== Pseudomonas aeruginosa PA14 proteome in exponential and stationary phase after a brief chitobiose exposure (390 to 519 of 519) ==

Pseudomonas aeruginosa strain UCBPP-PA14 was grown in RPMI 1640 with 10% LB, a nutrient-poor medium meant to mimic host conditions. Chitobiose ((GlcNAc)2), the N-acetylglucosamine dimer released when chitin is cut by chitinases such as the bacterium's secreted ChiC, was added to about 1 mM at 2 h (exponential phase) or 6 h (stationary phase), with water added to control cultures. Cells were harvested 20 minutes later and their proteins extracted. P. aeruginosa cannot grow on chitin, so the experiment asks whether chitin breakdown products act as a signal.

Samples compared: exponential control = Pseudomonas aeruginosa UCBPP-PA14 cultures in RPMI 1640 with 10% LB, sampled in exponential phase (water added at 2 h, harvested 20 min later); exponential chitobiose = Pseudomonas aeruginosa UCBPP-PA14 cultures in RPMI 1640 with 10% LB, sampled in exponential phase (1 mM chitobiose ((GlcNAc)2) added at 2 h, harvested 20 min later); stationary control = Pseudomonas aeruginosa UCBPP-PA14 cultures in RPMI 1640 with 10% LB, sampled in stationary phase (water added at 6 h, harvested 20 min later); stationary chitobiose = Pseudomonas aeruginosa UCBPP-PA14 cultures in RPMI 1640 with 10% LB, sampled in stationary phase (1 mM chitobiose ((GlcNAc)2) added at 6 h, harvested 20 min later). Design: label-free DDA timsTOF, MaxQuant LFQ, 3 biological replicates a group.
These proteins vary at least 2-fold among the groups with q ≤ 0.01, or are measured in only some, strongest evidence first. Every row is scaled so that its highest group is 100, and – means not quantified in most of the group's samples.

Gene	Protein name	exponential control	exponential chitobiose	stationary control	stationary chitobiose
PA14_67050	Putative amino acid ABC transporter, periplasmic amino acid-binding protein	50	100	15	16
PA14_72540	Vitamin B12-dependent ribonucleotide reductase	69	11	100	83
PA14_09550	Putative 3-carboxymuconate cyclase	41	13	100	94
glyA	Serine hydroxymethyltransferase	100	64	12	18
gda1	Guanine deaminase	73	100	15	18
pheS	Phenylalanine--tRNA ligase alpha subunit	100	42	16	16
PA14_44620	Nucleoid-associated protein PA14_44620	100	88	15	22
PA14_02220	Putative chemotaxis transducer	33	12	100	77
gntK	Gluconokinase	16	11	100	90
PA14_59845	DUF2845 domain-containing protein	18	31	100	83
PA14_41080	Putative hydroxyacylglutathione hydrolase	22	18	93	100
hutI	Imidazolonepropionase	16	20	90	100
pncB2	Nicotinate phosphoribosyltransferase	79	100	15	15
acnA	Aconitate hydratase	90	100	22	29
PA14_46720	PhnB-like domain-containing protein	26	12	100	97
ibpA	Putative small heat shock protein	47	100	18	14
truB	tRNA pseudouridine synthase B	100	64	20	16
pepP	Aminopeptidase P	43	14	63	100
soj	Chromosome partitioning protein	65	100	13	21
trx-1	Putative thioredoxin	100	91	20	19
msrA	Peptide methionine sulfoxide reductase MsrA	17	16	100	87
PA14_14270	Putative hydrolase, isochorismatase family	18	14	57	100
dnaQ	DNA polymerase III subunit epsilon	54	100	17	13
yfcY	Putative acyl-CoA thiolase	16	12	100	96
clpX	ATP-dependent Clp protease ATP-binding subunit ClpX	74	100	26	21
gdhB	Glutamate dehydrogenase	26	23	74	100
folE2	GTP cyclohydrolase 1	73	100	14	19
PA14_29590	Putative transcriptional regulator	46	100	16	15
PA14_53820	N-acetylmuramoyl-L-alanine amidase	92	100	17	17
PA14_54630	Probable acyl-CoA dehydrogenase	17	27	71	100
rpsS	Small ribosomal subunit protein uS19	95	100	15	13
hisF	Imidazole glycerol phosphate synthase subunit HisF	100	78	19	20
PA14_62190	Tetratricopeptide repeat protein	59	100	15	19
gnyL	Hydroxymethylglutaryl-CoA lyase	39	17	95	100
PA14_69780	YjbQ family protein	59	100	19	23
PA14_30800	Putative nitroreductase	19	13	89	100
rmlB	dTDP-glucose 4,6-dehydratase	36	16	79	100
bamB	Outer membrane protein assembly factor BamB	100	92	27	13
PA14_31850	Putative protease	63	13	74	100
fabG	3-oxoacyl-[acyl-carrier-protein] reductase	87	100	28	23
cycB	Cytochrome c5	72	100	44	20
gor	Glutathione reductase	50	100	16	17
groES	Co-chaperonin GroES	94	100	22	29
hisI	Phosphoribosyl-AMP cyclohydrolase	38	14	70	100
PA14_21820	Peptidyl-prolyl cis-trans isomerase	61	100	14	23
aroC	Chorismate synthase	99	100	14	27
ldh	Leucine dehydrogenase	18	17	86	100
PA14_47450	YcgL domain-containing protein PA14_47450	97	100	21	21
csdA	Putative cysteine sulfinate desulfinase	60	100	15	18
PA14_28280	Putative phenazine biosynthesis protein, PhzF family	66	100	17	40
sucC	Succinate--CoA ligase [ADP-forming] subunit beta	100	82	17	28
PA14_44780	Putative transcriptional regulator	100	97	27	16
sucB	Dihydrolipoyllysine-residue succinyltransferase component of 2-oxoglutarate dehydrogenase complex	58	100	30	18
PA14_50660	Putative cysteine synthase	100	58	16	24
PA14_49920	Uncharacterized protein	16	23	100	62
leuB	3-isopropylmalate dehydrogenase	68	100	26	25
opgG	Glucans biosynthesis protein G	98	100	17	24
rubB	Putative rubredoxin reductase	17	16	100	95
mucD	Periplasmic serine endoprotease DegP-like	78	100	18	27
PA14_04010	Transcriptional regulator	34	16	100	48
PA14_12740	DUF2076 domain-containing protein	63	100	22	18
rplA	Large ribosomal subunit protein uL1	97	100	25	27
tsf	Elongation factor Ts	81	100	30	26
aspP	ADP-ribose diphosphatase	24	19	95	100
fliC	Flagellin	18	25	100	48
ihfB	Integration host factor subunit beta	23	31	100	80
rpsR	Small ribosomal subunit protein bS18	100	68	23	20
PA14_30710	Putative activator of osmoprotectant transporter	47	100	17	18
atpC	ATP synthase epsilon chain	92	100	27	31
algP	Alginate regulatory protein AlgP	56	100	17	19
glyQ	Glycine--tRNA ligase alpha subunit	100	44	19	24
ndk	Nucleoside diphosphate kinase	92	100	26	29
fadD1	Long-chain-fatty-acid--CoA ligase	100	32	23	22
maf-1	7-methyl-GTP pyrophosphatase	55	100	29	22
cueR	Putative transcriptional regulator	36	23	100	99
prpC	Citrate synthase	20	20	100	93
lon	Lon protease	100	34	26	20
nrdB	Ribonucleoside-diphosphate reductase subunit beta	83	100	27	20
capB	Cold acclimation protein B	42	100	23	32
rpmE	Large ribosomal subunit protein bL31	84	100	21	26
hyi	Putative hydroxypyruvate isomerase	37	23	92	100
PA14_07870	Putative binding protein component of ABC transporter	25	49	100	77
PA14_28350	AB hydrolase-1 domain-containing protein	25	28	95	100
erpA	Iron-sulfur cluster insertion protein ErpA	60	100	23	28
ycfJ	Putative outer membrane protein	22	44	100	95
spuC	Putrescine aminotransferase	60	22	67	100
glyS	Glycine--tRNA ligase beta subunit	100	44	22	28
gcdH	Glutaryl-CoA dehydrogenase	33	21	61	100
PA14_53300	Alkyl hydroperoxide reductase C	96	100	23	22
PA14_60410	CreA protein	63	100	33	27
atpH	ATP synthase subunit delta	92	100	27	25
nrdA	Ribonucleoside-diphosphate reductase	100	73	26	29
PA14_70170	(S)-ureidoglycine aminohydrolase cupin domain-containing protein	30	24	100	80
PA14_58820	FAD/FMN-containing dehydrogenase	12	–	47	100
phhC	Aminotransferase	82	100	26	38
rpmF	Large ribosomal subunit protein bL32	50	100	26	26
ppiA	Peptidyl-prolyl cis-trans isomerase	27	28	100	58
tolB	Tol-Pal system protein TolB	23	27	93	100
PA14_12570	Probable AsnC-family transcriptional regulator	100	79	25	50
pabC	4-amino-4-deoxychorismate lyase	68	100	25	33
PA14_25620	23S rRNA accumulation protein YceD	65	100	29	27
PA14_29150	CENP-V/GFA domain-containing protein	24	41	100	83
bkdA2	2-oxoisovalerate dehydrogenase, beta subunit	37	25	89	100
bkdB	Dihydrolipoamide acetyltransferase component of pyruvate dehydrogenase complex	27	36	100	91
PA14_09790	Putative transcriptional regulator	84	100	29	32
PA14_71030	Putative glycine betaine/L-proline ABC transporter, periplasmic component	27	28	100	53
PA14_41130	Putative binding protein component of ABC transporter	90	100	29	34
adhC	S-(hydroxymethyl)glutathione dehydrogenase	47	29	99	100
PA14_29230	Putative hydrolase	31	44	90	100
pdxB	Erythronate-4-phosphate dehydrogenase	74	100	28	31
PA14_70050	DUF1318 domain-containing protein	45	30	97	100
PA14_24980	MOSC domain-containing protein	31	39	100	85
PA14_61290	Putative lipoprotein	89	100	47	33
dppA1	Di/tripeptide-binding protein 1	37	45	100	91
hchA	Protein/nucleic acid deglycase HchA	35	34	100	97
infC	Translation initiation factor IF-3	67	100	49	35
surA	Chaperone SurA	97	100	47	37
slyD	Peptidyl-prolyl cis-trans isomerase	88	100	34	38
oprG	Outer membrane protein OprG	70	100	37	41
argJ	Arginine biosynthesis bifunctional protein ArgJ	43	44	100	97
PA14_12730	Possible isochorismatase family protein	51	100	–	24
PA14_38210	Putative methylase	–	–	100	64
dusC	tRNA-dihydrouridine(16) synthase	100	49	–	–
PA14_48000	Putative dihydrodipicolinate synthetase	–	–	69	100
PA14_47840	Putative proline racemase	–	–	88	100
ampC	Beta-lactamase	–	–	100	77
PA14_31390	RcnB family protein	–	–	100	78
PA14_12360	DUF1820 family protein	100	82	–	–
PA14_56260	Putative ferredoxin reductase	–	–	86	100
PA14_04710	Lipoprotein	100	100	–	–